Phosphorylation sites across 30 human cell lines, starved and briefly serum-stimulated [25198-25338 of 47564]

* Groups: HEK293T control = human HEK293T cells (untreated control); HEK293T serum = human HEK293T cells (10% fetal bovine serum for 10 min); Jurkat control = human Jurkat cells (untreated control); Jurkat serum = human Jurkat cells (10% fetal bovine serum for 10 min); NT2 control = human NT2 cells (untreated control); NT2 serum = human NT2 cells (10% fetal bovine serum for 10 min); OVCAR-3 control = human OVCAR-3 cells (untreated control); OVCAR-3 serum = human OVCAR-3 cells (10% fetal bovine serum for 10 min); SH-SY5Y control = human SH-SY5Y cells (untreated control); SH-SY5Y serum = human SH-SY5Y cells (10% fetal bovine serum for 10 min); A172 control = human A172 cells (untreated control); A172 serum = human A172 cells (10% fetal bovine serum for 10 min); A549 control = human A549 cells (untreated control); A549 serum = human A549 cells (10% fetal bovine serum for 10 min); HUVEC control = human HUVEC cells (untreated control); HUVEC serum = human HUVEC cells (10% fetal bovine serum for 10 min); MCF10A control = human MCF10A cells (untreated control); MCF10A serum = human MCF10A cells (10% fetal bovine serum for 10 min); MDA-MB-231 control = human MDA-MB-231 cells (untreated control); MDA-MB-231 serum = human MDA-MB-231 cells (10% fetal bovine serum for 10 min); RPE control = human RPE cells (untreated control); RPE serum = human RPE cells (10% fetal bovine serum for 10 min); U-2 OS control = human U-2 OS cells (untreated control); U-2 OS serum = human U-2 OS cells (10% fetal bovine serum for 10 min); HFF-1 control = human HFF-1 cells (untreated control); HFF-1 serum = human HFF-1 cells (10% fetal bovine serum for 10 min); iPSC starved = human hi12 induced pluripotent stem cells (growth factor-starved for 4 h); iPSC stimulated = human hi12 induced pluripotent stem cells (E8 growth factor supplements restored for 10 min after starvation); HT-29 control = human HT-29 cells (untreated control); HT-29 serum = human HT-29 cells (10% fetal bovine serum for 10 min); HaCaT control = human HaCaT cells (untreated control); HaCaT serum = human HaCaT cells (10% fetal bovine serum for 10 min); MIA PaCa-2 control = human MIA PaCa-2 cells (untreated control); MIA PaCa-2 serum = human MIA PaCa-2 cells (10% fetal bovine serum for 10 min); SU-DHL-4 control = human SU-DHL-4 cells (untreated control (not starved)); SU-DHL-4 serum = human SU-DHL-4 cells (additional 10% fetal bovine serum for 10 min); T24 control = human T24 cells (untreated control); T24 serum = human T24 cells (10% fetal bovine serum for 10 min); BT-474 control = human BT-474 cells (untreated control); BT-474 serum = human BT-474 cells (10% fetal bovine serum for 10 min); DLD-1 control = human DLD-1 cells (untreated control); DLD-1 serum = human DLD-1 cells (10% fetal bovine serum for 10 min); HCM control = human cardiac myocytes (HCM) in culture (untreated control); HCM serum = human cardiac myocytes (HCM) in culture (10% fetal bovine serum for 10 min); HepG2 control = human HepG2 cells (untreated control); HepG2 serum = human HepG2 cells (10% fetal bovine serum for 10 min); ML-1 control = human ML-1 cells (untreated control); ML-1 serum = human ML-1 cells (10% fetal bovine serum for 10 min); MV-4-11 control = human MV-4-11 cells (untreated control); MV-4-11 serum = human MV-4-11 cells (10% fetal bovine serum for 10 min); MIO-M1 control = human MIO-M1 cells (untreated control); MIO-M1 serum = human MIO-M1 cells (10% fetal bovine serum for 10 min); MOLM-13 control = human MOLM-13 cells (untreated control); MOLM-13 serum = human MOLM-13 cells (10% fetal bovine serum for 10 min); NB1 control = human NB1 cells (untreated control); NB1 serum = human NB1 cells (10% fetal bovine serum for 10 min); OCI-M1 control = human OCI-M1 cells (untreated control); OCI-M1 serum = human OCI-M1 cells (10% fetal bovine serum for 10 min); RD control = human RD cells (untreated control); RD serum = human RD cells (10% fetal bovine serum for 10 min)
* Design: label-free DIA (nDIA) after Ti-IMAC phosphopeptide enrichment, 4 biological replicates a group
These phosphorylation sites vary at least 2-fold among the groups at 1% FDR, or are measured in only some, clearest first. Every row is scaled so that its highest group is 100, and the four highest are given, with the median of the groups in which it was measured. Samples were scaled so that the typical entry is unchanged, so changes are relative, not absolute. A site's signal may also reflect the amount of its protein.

gene	residue	protein_id	description	levels
NUP98	S612	P52948	Nuclear pore complex protein Nup98-Nup96	RPE serum (100), MCF10A control (93), HCM serum (93), MIA PaCa-2 serum (91), median of 60 (44)
INCENP	S314	Q9NQS7	Inner centromere protein	Jurkat serum (100), Jurkat control (92), OVCAR-3 control (63), OVCAR-3 serum (56), median of 36 (28)
ZBTB38	T840	Q8NAP3	Zinc finger and BTB domain-containing protein 38	OCI-M1 serum (100), OCI-M1 control (77), RPE serum (28), RPE control (22), median of 10 (18)
MSH6	T305	P52701	DNA mismatch repair protein Msh6	iPSC stimulated (100), iPSC starved (95), NT2 serum (25), NT2 control (24), median of 8 (12)
SBF2	T1105	Q86WG5	Myotubularin-related protein 13	HCM control (100), HCM serum (91), SH-SY5Y control (73), SH-SY5Y serum (45), median of 20 (22)
PCID2	S45	Q5JVF3	PCI domain-containing protein 2	SU-DHL-4 control (100), SU-DHL-4 serum (84), NT2 control (18), Jurkat control (16), median of 16 (5)
DDB1	S645	Q16531	DNA damage-binding protein 1	MIO-M1 control (100), T24 control (83), MIO-M1 serum (73), HEK293T serum (66), median of 46 (30)
PALB2	S172	Q86YC2	Partner and localizer of BRCA2	NT2 serum (100), NT2 control (79), MV-4-11 serum (9), SU-DHL-4 serum (8), median of 16 (2)
REPS1	S272	Q96D71	RalBP1-associated Eps domain-containing protein 1	MCF10A control (100), HaCaT serum (77), MDA-MB-231 serum (71), MIA PaCa-2 serum (61), median of 60 (30)
VIM	T336	P08670	Vimentin	RPE control (100), HCM control (98), HFF-1 control (83), HCM serum (72), median of 18 (18)
KCNJ16	S373	Q9NPI9	Inward rectifier potassium channel 16	ML-1 control (100), ML-1 serum (84), A549 serum (2), A549 control (<1)
ESYT2	S688	A0FGR8	Extended synaptotagmin-2	MIO-M1 serum (100), HCM serum (69), MCF10A serum (49), MDA-MB-231 serum (47), median of 22 (16)
PRDM2	S643	Q13029	PR domain zinc finger protein 2	MV-4-11 serum (100), MV-4-11 control (97), BT-474 serum (97), OCI-M1 control (96), median of 60 (47)
KMT2A	T3213	Q03164	Histone-lysine N-methyltransferase 2A	OCI-M1 control (100), NB1 control (80), MV-4-11 serum (78), OCI-M1 serum (73), median of 20 (15)
FAM169A	S619	Q9Y6X4	Soluble lamin-associated protein of 75 kDa	HepG2 serum (100), A172 serum (68), HepG2 control (55), Jurkat serum (44), median of 20 (28)
RPS3	T242	P23396	Small ribosomal subunit protein uS3	HCM serum (100), HFF-1 serum (86), HepG2 serum (74), MIO-M1 serum (64), median of 60 (34)
HSPA4	S494	P34932	Heat shock 70 kDa protein 4	HCM control (100), HCM serum (87), MIA PaCa-2 control (42), MCF10A control (37), median of 30 (21)
SLC19A1	S485	P41440	Reduced folate transporter	MIA PaCa-2 control (100), MIA PaCa-2 serum (90), HEK293T control (83), iPSC starved (57), median of 32 (11)
DSP	T37	P15924	Desmoplakin	HaCaT control (100), HaCaT serum (87), NT2 serum (<1), NT2 control (<1)
MAP4	T484	P27816	Microtubule-associated protein 4	MIO-M1 serum (100), MIO-M1 control (89), ML-1 serum (72), DLD-1 serum (62), median of 14 (41)
CAMSAP3	S1070	Q9P1Y5	Calmodulin-regulated spectrin-associated protein 3	BT-474 control (100), HepG2 control (80), SH-SY5Y control (62), BT-474 serum (52), median of 30 (19)
BPTF	S980	Q12830	Nucleosome-remodeling factor subunit BPTF	SU-DHL-4 control (100), SU-DHL-4 serum (79), Jurkat control (10), OVCAR-3 control (10), median of 10 (2)
SUGP1	S256	Q8IWZ8	SURP and G-patch domain-containing protein 1	iPSC stimulated (100), iPSC starved (97), Jurkat serum (8), MV-4-11 control (4), median of 10 (3)
ZCCHC12	S310	Q6PEW1	Zinc finger CCHC domain-containing protein 12	ML-1 serum (100), ML-1 control (91), NT2 control (5), NT2 serum (3), median of 6 (3)
NUP205	S1165	Q92621	Nuclear pore complex protein Nup205	MIA PaCa-2 serum (100), MIA PaCa-2 control (97), U-2 OS serum (79), HepG2 serum (77), median of 60 (43)
EIF2B4	S130	Q9UI10	Translation initiation factor eIF2B subunit delta	HaCaT control (100), HaCaT serum (84), T24 control (83), U-2 OS serum (76), median of 60 (46)
PBRM1	S505	Q86U86	Protein polybromo-1	MV-4-11 control (100), MV-4-11 serum (98), BT-474 serum (93), SH-SY5Y serum (83), median of 20 (57)
PCBP1	S264	Q15365	Poly(rC)-binding protein 1	HCM serum (100), HCM control (64), iPSC stimulated (63), HepG2 serum (61), median of 60 (32)
CKAP2	T597	Q8WWK9	Cytoskeleton-associated protein 2	MDA-MB-231 serum (100), MDA-MB-231 control (71), BT-474 serum (36), DLD-1 control (34), median of 34 (9)
EHBP1L1	S734	Q8N3D4	EH domain-binding protein 1-like protein 1	SU-DHL-4 serum (100), SU-DHL-4 control (76), HUVEC control (59), HaCaT serum (52), median of 20 (18)
SLC2A14	S260	Q8TDB8	Solute carrier family 2, facilitated glucose transporter member 14	HepG2 serum (100), HepG2 control (86), NT2 serum (85), NT2 control (28), median of 10 (19)
SASS6	S510	Q6UVJ0	Spindle assembly abnormal protein 6 homolog	OVCAR-3 control (100), OVCAR-3 serum (99), Jurkat control (74), Jurkat serum (69), median of 26 (44)
NUMA1	S1792	Q14980	Nuclear mitotic apparatus protein 1	RPE control (100), Jurkat serum (23), RPE serum (22), NB1 control (16), median of 28 (7)
CRYBG1	S1167	Q9Y4K1	Beta/gamma crystallin domain-containing protein 1	MIO-M1 serum (100), HCM control (82), Jurkat serum (35), MCF10A serum (30), median of 18 (14)
RANBP2	T1761	P49792	E3 SUMO-protein ligase RanBP2	OVCAR-3 serum (100), RD serum (94), ML-1 serum (92), iPSC stimulated (87), median of 32 (37)
MED1	S1223	Q15648	Mediator of RNA polymerase II transcription subunit 1	BT-474 serum (100), BT-474 control (97), HaCaT control (71), HaCaT serum (56), median of 60 (31)
PALS2	S106	Q9NZW5	Protein PALS2	NT2 control (100), NT2 serum (98), A549 control (96), RD control (91), median of 58 (40)
EYA4	T40	O95677	Protein phosphatase EYA4	RD serum (100), RD control (77), OVCAR-3 serum (56), OVCAR-3 control (27), median of 14 (9)
MCM10	S644	Q7L590	Protein MCM10 homolog	OCI-M1 serum (100), OCI-M1 control (83), U-2 OS serum (75), iPSC stimulated (67), median of 24 (11)
SMC3	S886	Q9UQE7	Structural maintenance of chromosomes protein 3	SH-SY5Y control (100), OCI-M1 serum (87), Jurkat control (72), BT-474 serum (72), median of 32 (14)
RFFL	S229	Q8WZ73	E3 ubiquitin-protein ligase rififylin	U-2 OS serum (100), MDA-MB-231 serum (31), A549 serum (28), A172 serum (13), median of 12 (4)
ARHGAP42	S683	A6NI28	Rho GTPase-activating protein 42	iPSC stimulated (100), iPSC starved (91), NB1 serum (77), NB1 control (69), median of 10 (57)
NCL	S532	P19338	Nucleolin	MOLM-13 serum (100), MOLM-13 control (83), Jurkat serum (76), MV-4-11 serum (76), median of 26 (23)
MAP1B	S1760	P46821	Microtubule-associated protein 1B	NB1 control (100), NB1 serum (91), MIO-M1 serum (29), MIO-M1 control (23), median of 20 (11)
ZC3H3	S414	Q8IXZ2	Zinc finger CCCH domain-containing protein 3	BT-474 serum (100), BT-474 control (86), HaCaT control (66), HaCaT serum (61), median of 60 (29)
NUDCD1	S438	Q96RS6	NudC domain-containing protein 1	OCI-M1 control (100), OCI-M1 serum (98), MOLM-13 serum (79), HT-29 control (71), median of 26 (22)
NFATC2	S757	Q13469	Nuclear factor of activated T-cells, cytoplasmic 2	SU-DHL-4 serum (100), SU-DHL-4 control (58), OVCAR-3 serum (13), HepG2 serum (9), median of 16 (3)
TRAK2	S420	O60296	Trafficking kinesin-binding protein 2	NB1 control (100), NB1 serum (76), OVCAR-3 control (45), MIO-M1 serum (43), median of 40 (8)
WDR17	S333	Q8IZU2	WD repeat-containing protein 17	HEK293T control (100), Jurkat control (90), Jurkat serum (84), HEK293T serum (79), median of 20 (15)
DST	S2553	Q03001	Dystonin	HFF-1 control (100), HCM control (80), RPE control (67), T24 serum (62), median of 26 (22)
CA2	S50	P00918	Carbonic anhydrase 2	OVCAR-3 control (100), OVCAR-3 serum (52), HEK293T control (11), HEK293T serum (9), median of 10 (6)
KMT2B	S821	Q9UMN6	Histone-lysine N-methyltransferase 2B	A549 control (100), A549 serum (100), HT-29 control (83), MIA PaCa-2 serum (82), median of 60 (47)
ANKLE2	S866	Q86XL3	Ankyrin repeat and LEM domain-containing protein 2	MIO-M1 control (100), iPSC stimulated (68), MIO-M1 serum (52), iPSC starved (46), median of 12 (24)
CDKAL1	T400	Q5VV42	Threonylcarbamoyladenosine tRNA methylthiotransferase	MOLM-13 serum (100), Jurkat serum (62), MOLM-13 control (60), Jurkat control (44), median of 10 (26)
GRK3	S685	P35626	G protein-coupled receptor kinase 3	Jurkat control (100), Jurkat serum (88), SH-SY5Y serum (34), SH-SY5Y control (24), median of 10 (2)
CEP78	S327	Q5JTW2	Centrosomal protein of 78 kDa	HUVEC control (100), OCI-M1 control (85), HUVEC serum (73), OCI-M1 serum (58), median of 6 (58)
PLCB3	S933	Q01970	1-phosphatidylinositol 4,5-bisphosphate phosphodiesterase beta-3	HUVEC serum (100), HUVEC control (84), BT-474 serum (57), A172 serum (44), median of 10 (28)
ABLIM1	S587	O14639	Actin-binding LIM protein 1	HaCaT serum (100), SU-DHL-4 serum (49), HaCaT control (36), OVCAR-3 control (34), median of 12 (13)
SLIRP	S69	Q9GZT3	SRA stem-loop-interacting RNA-binding protein, mitochondrial	DLD-1 control (100), DLD-1 serum (83), BT-474 serum (76), OCI-M1 control (71), median of 28 (38)
PCM1	S190	Q15154	Pericentriolar material 1 protein	MV-4-11 serum (100), MOLM-13 serum (47), MOLM-13 control (45), MV-4-11 control (42), median of 8 (40)
PRPF40A	S787	O75400	Pre-mRNA-processing factor 40 homolog A	DLD-1 control (100), DLD-1 serum (60), OVCAR-3 control (56), OVCAR-3 serum (47), median of 22 (8)
SNX4	S22	O95219	Sorting nexin-4	MIA PaCa-2 serum (100), MDA-MB-231 serum (90), NB1 serum (84), T24 control (83), median of 38 (49)
CLSPN	S762	Q9HAW4	Claspin	Jurkat control (100), MOLM-13 control (58), Jurkat serum (54), OCI-M1 serum (48), median of 20 (16)
SRSF10	T92	O75494	Serine/arginine-rich splicing factor 10	OCI-M1 control (100), MOLM-13 control (81), NB1 control (76), OCI-M1 serum (75), median of 34 (32)
HNRNPH3	S216	P31942	Heterogeneous nuclear ribonucleoprotein H3	U-2 OS control (100), OCI-M1 control (94), Jurkat control (92), iPSC stimulated (92), median of 60 (45)
HERC2	S3482	O95714	E3 ubiquitin-protein ligase HERC2	RD control (100), BT-474 serum (87), BT-474 control (62), RPE serum (53), median of 22 (22)
EIF4H	S230	Q15056	Eukaryotic translation initiation factor 4H	HCM serum (100), HCM control (82), SH-SY5Y control (59), HFF-1 control (55), median of 24 (23)
ANKRD36C	S897	Q5JPF3	Ankyrin repeat domain-containing protein 36C	MDA-MB-231 serum (100), Jurkat serum (89), MDA-MB-231 control (88), Jurkat control (78), median of 16 (22)
EXO1	S714	Q9UQ84	Exonuclease 1	SH-SY5Y control (100), SH-SY5Y serum (99), HEK293T control (85), HEK293T serum (47), median of 14 (9)
ATF7	S423	P17544	Cyclic AMP-dependent transcription factor ATF-7	SU-DHL-4 serum (100), SU-DHL-4 control (100), HUVEC control (89), HUVEC serum (88), median of 60 (47)
PRKDC	S2789	P78527	DNA-dependent protein kinase catalytic subunit	SU-DHL-4 control (100), MOLM-13 serum (83), OCI-M1 control (80), SU-DHL-4 serum (74), median of 12 (15)
ZNF445	S171	P59923	Zinc finger protein 445	BT-474 control (100), BT-474 serum (94), OCI-M1 control (93), OCI-M1 serum (86), median of 60 (42)
PEX14	S44	O75381	Peroxisomal membrane protein PEX14	MIO-M1 control (100), HepG2 control (83), DLD-1 control (76), T24 control (73), median of 44 (33)
NBEA	S1267	Q8NFP9	Neurobeachin	NB1 control (100), BT-474 control (93), BT-474 serum (88), A549 control (83), median of 6 (83)
RLIM	S228	Q9NVW2	E3 ubiquitin-protein ligase RLIM	Jurkat serum (100), T24 control (92), T24 serum (89), Jurkat control (89), median of 58 (36)
EFS	S123	O43281	Embryonal Fyn-associated substrate	MIO-M1 control (100), MIO-M1 serum (72), RD control (32), SH-SY5Y control (32), median of 12 (21)
DISP2	S1270	A7MBM2	Protein dispatched homolog 2	NB1 serum (100), NB1 control (85), HaCaT serum (52), ML-1 serum (48), median of 18 (34)
NIBAN1	T590	Q9BZQ8	Protein Niban 1	OCI-M1 serum (100), MDA-MB-231 control (94), OCI-M1 control (76), RD serum (50), median of 10 (36)
GLIS2	T463	Q9BZE0	Zinc finger protein GLIS2	ML-1 serum (100), ML-1 control (63), HFF-1 control (59), MIO-M1 control (38), median of 8 (31)
ARL14EP	S183	Q8N8R7	ARL14 effector protein	OCI-M1 control (100), MV-4-11 serum (92), NT2 control (69), MV-4-11 control (68), median of 20 (19)
DTWD2	S132	Q8NBA8	tRNA-uridine aminocarboxypropyltransferase 2	MCF10A control (100), MCF10A serum (75), ML-1 serum (43), ML-1 control (43), median of 16 (14)
RPL4	S295	P36578	Large ribosomal subunit protein uL4	MOLM-13 control (100), HEK293T control (98), A549 control (97), A549 serum (95), median of 60 (51)
BUB1B	S270	O60566	Mitotic checkpoint serine/threonine-protein kinase BUB1 beta	HEK293T serum (100), HEK293T control (61), OVCAR-3 control (24), OVCAR-3 serum (12), median of 16 (5)
TPRN	S418	Q4KMQ1	Taperin	A172 serum (100), A172 control (84), DLD-1 serum (78), DLD-1 control (76), median of 58 (30)
PRP4K	S507	Q13523	Serine/threonine-protein kinase PRP4 homolog	BT-474 serum (100), BT-474 control (96), MV-4-11 serum (86), MV-4-11 control (74), median of 32 (22)
NUFIP2	Y218	Q7Z417	FMR1-interacting protein NUFIP2	MIA PaCa-2 control (100), OVCAR-3 control (79), Jurkat control (65), MIA PaCa-2 serum (45), median of 18 (7)
RUNX1T1	T595	Q06455	Protein CBFA2T1	iPSC starved (100), iPSC stimulated (88), NB1 serum (35), NT2 control (31), median of 18 (17)
LIMD2	T11	Q9BT23	LIM domain-containing protein 2	SH-SY5Y control (100), SH-SY5Y serum (97), OCI-M1 serum (86), iPSC starved (64), median of 16 (31)
CASKIN2	S858	Q8WXE0	Caskin-2	OVCAR-3 control (100), MIO-M1 serum (92), OVCAR-3 serum (87), RPE serum (86), median of 42 (40)
SP1	S59	P08047	Transcription factor Sp1	HT-29 control (100), HT-29 serum (95), SU-DHL-4 control (74), HaCaT control (73), median of 52 (31)
IQGAP2	S1279	Q13576	Ras GTPase-activating-like protein IQGAP2	HepG2 serum (100), HepG2 control (92), MV-4-11 serum (2), MV-4-11 control (<1)
SUPT5H	Y802	O00267	Transcription elongation factor SPT5	SU-DHL-4 serum (100), OVCAR-3 control (36), SU-DHL-4 control (31), OVCAR-3 serum (30), median of 40 (11)
TFRC	S19	P02786	Transferrin receptor protein 1	RD serum (100), RD control (100), ML-1 serum (51), ML-1 control (35), median of 12 (17)
NUP153	S334	P49790	Nuclear pore complex protein Nup153	HepG2 serum (100), HepG2 control (100), MIA PaCa-2 serum (66), HT-29 control (60), median of 60 (38)
ABL2	S631	P42684	Tyrosine-protein kinase ABL2	NB1 control (100), NB1 serum (88), MCF10A control (74), HUVEC control (65), median of 60 (37)
LRRC40	S71	Q9H9A6	Leucine-rich repeat-containing protein 40	NT2 serum (100), HEK293T serum (60), iPSC stimulated (54), iPSC starved (39), median of 34 (18)
HAUS6	S552	Q7Z4H7	HAUS augmin-like complex subunit 6	SH-SY5Y control (100), SH-SY5Y serum (96), A549 control (91), HEK293T control (89), median of 60 (47)
FBRSL1	S266	Q9HCM7	Fibrosin-1-like protein	BT-474 control (100), BT-474 serum (84), HaCaT control (41), HepG2 control (36), median of 14 (12)
CAD	T1906	P27708	Multifunctional protein CAD	MIA PaCa-2 control (100), SH-SY5Y serum (82), SH-SY5Y control (74), MIA PaCa-2 serum (61), median of 22 (30)
PHLDB2	S277	Q86SQ0	Pleckstrin homology-like domain family B member 2	RD control (100), RD serum (63), MCF10A serum (29), T24 control (25), median of 22 (7)
BACC1	S35	Q8IXM2	BPTF-associated chromatin complex component 1	Jurkat serum (100), SH-SY5Y control (99), HaCaT serum (75), NB1 control (46), median of 14 (20)
GATAD2A	T57	Q86YP4	Transcriptional repressor p66-alpha	SU-DHL-4 serum (100), SU-DHL-4 control (38), OVCAR-3 control (12), MIA PaCa-2 control (11), median of 12 (2)
BEGAIN	S455	Q9BUH8	Brain-enriched guanylate kinase-associated protein	NB1 control (100), NB1 serum (90), SH-SY5Y control (51), SH-SY5Y serum (49), median of 16 (13)
ARIH1	S517	Q9Y4X5	E3 ubiquitin-protein ligase ARIH1	HaCaT control (100), OVCAR-3 control (92), HaCaT serum (89), OVCAR-3 serum (76), median of 12 (38)
PECAM1	S647	P16284	Platelet endothelial cell adhesion molecule	HUVEC serum (100), HUVEC control (93), MOLM-13 control (19), MOLM-13 serum (19), median of 10 (11)
MYL10	T38	Q9BUA6	Myosin regulatory light chain 10	RD control (100), RD serum (62), ML-1 serum (23), ML-1 control (20), median of 6 (20)
MSX2	S123	P35548	Homeobox protein MSX-2	BT-474 control (100), BT-474 serum (54), DLD-1 control (53), DLD-1 serum (36), median of 16 (6)
TFE3	S144	P19532	Transcription factor E3	MDA-MB-231 serum (100), T24 serum (99), MDA-MB-231 control (78), U-2 OS control (77), median of 8 (54)
OTUD1	S163	Q5VV17	OTU domain-containing protein 1	HaCaT control (100), HaCaT serum (94), MCF10A serum (87), MCF10A control (45), median of 20 (8)
ZNF408	T322	Q9H9D4	Zinc finger protein 408	HT-29 control (100), HT-29 serum (96), HepG2 serum (91), HepG2 control (86), median of 60 (32)
MTOR	S567	P42345	Serine/threonine-protein kinase mTOR	MIA PaCa-2 serum (100), MIA PaCa-2 control (91), MCF10A serum (86), MDA-MB-231 serum (82), median of 60 (51)
USP24	S2561	Q9UPU5	Ubiquitin carboxyl-terminal hydrolase 24	MCF10A serum (100), MIA PaCa-2 serum (93), HFF-1 serum (89), MCF10A control (74), median of 60 (40)
RAD54L2	T1260	Q9Y4B4	Helicase ARIP4	SU-DHL-4 control (100), NT2 control (88), SU-DHL-4 serum (88), HEK293T control (83), median of 60 (37)
RAB6A	S2	P20340	Ras-related protein Rab-6A	HUVEC control (100), HUVEC serum (80), HFF-1 serum (70), HT-29 serum (69), median of 60 (30)
HIRA	T576	P54198	Protein HIRA	iPSC starved (100), HEK293T control (86), iPSC stimulated (72), SH-SY5Y control (65), median of 14 (35)
VPS54	S541	Q9P1Q0	Vacuolar protein sorting-associated protein 54	DLD-1 control (100), ML-1 control (37), DLD-1 serum (34), HepG2 control (34), median of 16 (23)
DOCK2	S1672	Q92608	Dedicator of cytokinesis protein 2	OCI-M1 serum (100), OCI-M1 control (91), MV-4-11 control (72), MOLM-13 control (56), median of 10 (49)
PHRF1	S991	Q9P1Y6	PHD and RING finger domain-containing protein 1	DLD-1 control (100), DLD-1 serum (91), SH-SY5Y control (89), MIO-M1 control (83), median of 60 (38)
MYCBP2	S2789	O75592	E3 ubiquitin-protein ligase MYCBP2	HFF-1 control (100), MCF10A control (73), HCM control (63), HFF-1 serum (57), median of 60 (37)
TACC1	T504	O75410	Transforming acidic coiled-coil-containing protein 1	Jurkat serum (100), Jurkat control (45), OVCAR-3 serum (8), MIO-M1 control (5), median of 6 (5)
PHACTR1	S97	Q9C0D0	Phosphatase and actin regulator 1	HFF-1 serum (100), HFF-1 control (24), MDA-MB-231 serum (14), NT2 serum (8), median of 10 (4)
DBF4	S282	Q9UBU7	Protein DBF4 homolog A	SH-SY5Y control (100), iPSC stimulated (86), iPSC starved (84), SH-SY5Y serum (64), median of 16 (27)
AKAP12	S648	Q02952	A-kinase anchor protein 12	HCM control (100), HCM serum (64), A172 control (22), A549 control (20), median of 18 (10)
EMILIN1	S839	Q9Y6C2	EMILIN-1	MOLM-13 serum (100), MOLM-13 control (86), MIO-M1 control (13), MIO-M1 serum (12), median of 8 (9)
DNAJC5	S10	Q9H3Z4	DnaJ homolog subfamily C member 5	MCF10A serum (100), MCF10A control (96), HFF-1 serum (80), HFF-1 control (75), median of 60 (34)
VPS51	S18	Q9UID3	Vacuolar protein sorting-associated protein 51 homolog	MDA-MB-231 control (100), Jurkat serum (89), Jurkat control (87), DLD-1 control (86), median of 60 (50)
SPIDR	T237	Q14159	DNA repair-scaffolding protein	MOLM-13 serum (100), BT-474 control (97), MOLM-13 control (83), BT-474 serum (73), median of 28 (24)
AMOTL2	S610	Q9Y2J4	Angiomotin-like protein 2	MIA PaCa-2 serum (100), MIA PaCa-2 control (60), OVCAR-3 serum (59), DLD-1 serum (34), median of 16 (18)
WDHD1	S1041	O75717	WD repeat and HMG-box DNA-binding protein 1	iPSC stimulated (100), NT2 serum (64), MOLM-13 serum (52), iPSC starved (52), median of 32 (14)
PHLDB1	S638	Q86UU1	Pleckstrin homology-like domain family B member 1	RPE serum (100), RPE control (50), HCM serum (27), HUVEC control (20), median of 16 (7)
AMER1	T242	Q5JTC6	APC membrane recruitment protein 1	NT2 control (100), HEK293T control (77), NT2 serum (56), U-2 OS control (32), median of 12 (16)
BCL9L	S1480	Q86UU0	B-cell CLL/lymphoma 9-like protein	U-2 OS serum (100), RPE serum (82), T24 serum (42), RPE control (38), median of 14 (14)
TCEA1	S100	P23193	Transcription elongation factor A protein 1	NT2 control (100), HT-29 serum (91), HT-29 control (88), SU-DHL-4 control (82), median of 60 (46)
PCBP2	S272	Q15366	Poly(rC)-binding protein 2	A172 serum (100), OVCAR-3 serum (98), A172 control (82), OVCAR-3 control (78), median of 60 (35)
ATXN2	S861	Q99700	Ataxin-2	Jurkat serum (100), RPE control (97), OCI-M1 serum (85), RPE serum (80), median of 60 (49)
TNFRSF21	S521	O75509	Tumor necrosis factor receptor superfamily member 21	HepG2 control (100), HepG2 serum (81), RD control (22), RD serum (20), median of 16 (8)
ZNF687	S1057	Q8N1G0	Zinc finger protein 687	NT2 control (100), NT2 serum (78), MCF10A control (63), HT-29 control (60), median of 60 (34)
CAVIN1	T279	Q6NZI2	Caveolae-associated protein 1	HCM control (100), MIO-M1 serum (88), ML-1 control (81), HCM serum (39), median of 10 (31)
MAP3K7	S374	O43318	Mitogen-activated protein kinase kinase kinase 7	MIO-M1 serum (100), MOLM-13 serum (27), MIO-M1 control (25), MOLM-13 control (20), median of 8 (5)
SPEGNB	T148	A0A087WV53	SPEG neighbor protein	HT-29 control (100), HT-29 serum (97), SU-DHL-4 control (92), HEK293T serum (84), median of 20 (63)
VAMP2	T4	P63027	Vesicle-associated membrane protein 2	NB1 serum (100), NB1 control (88), Jurkat control (57), MIO-M1 control (50), median of 18 (21)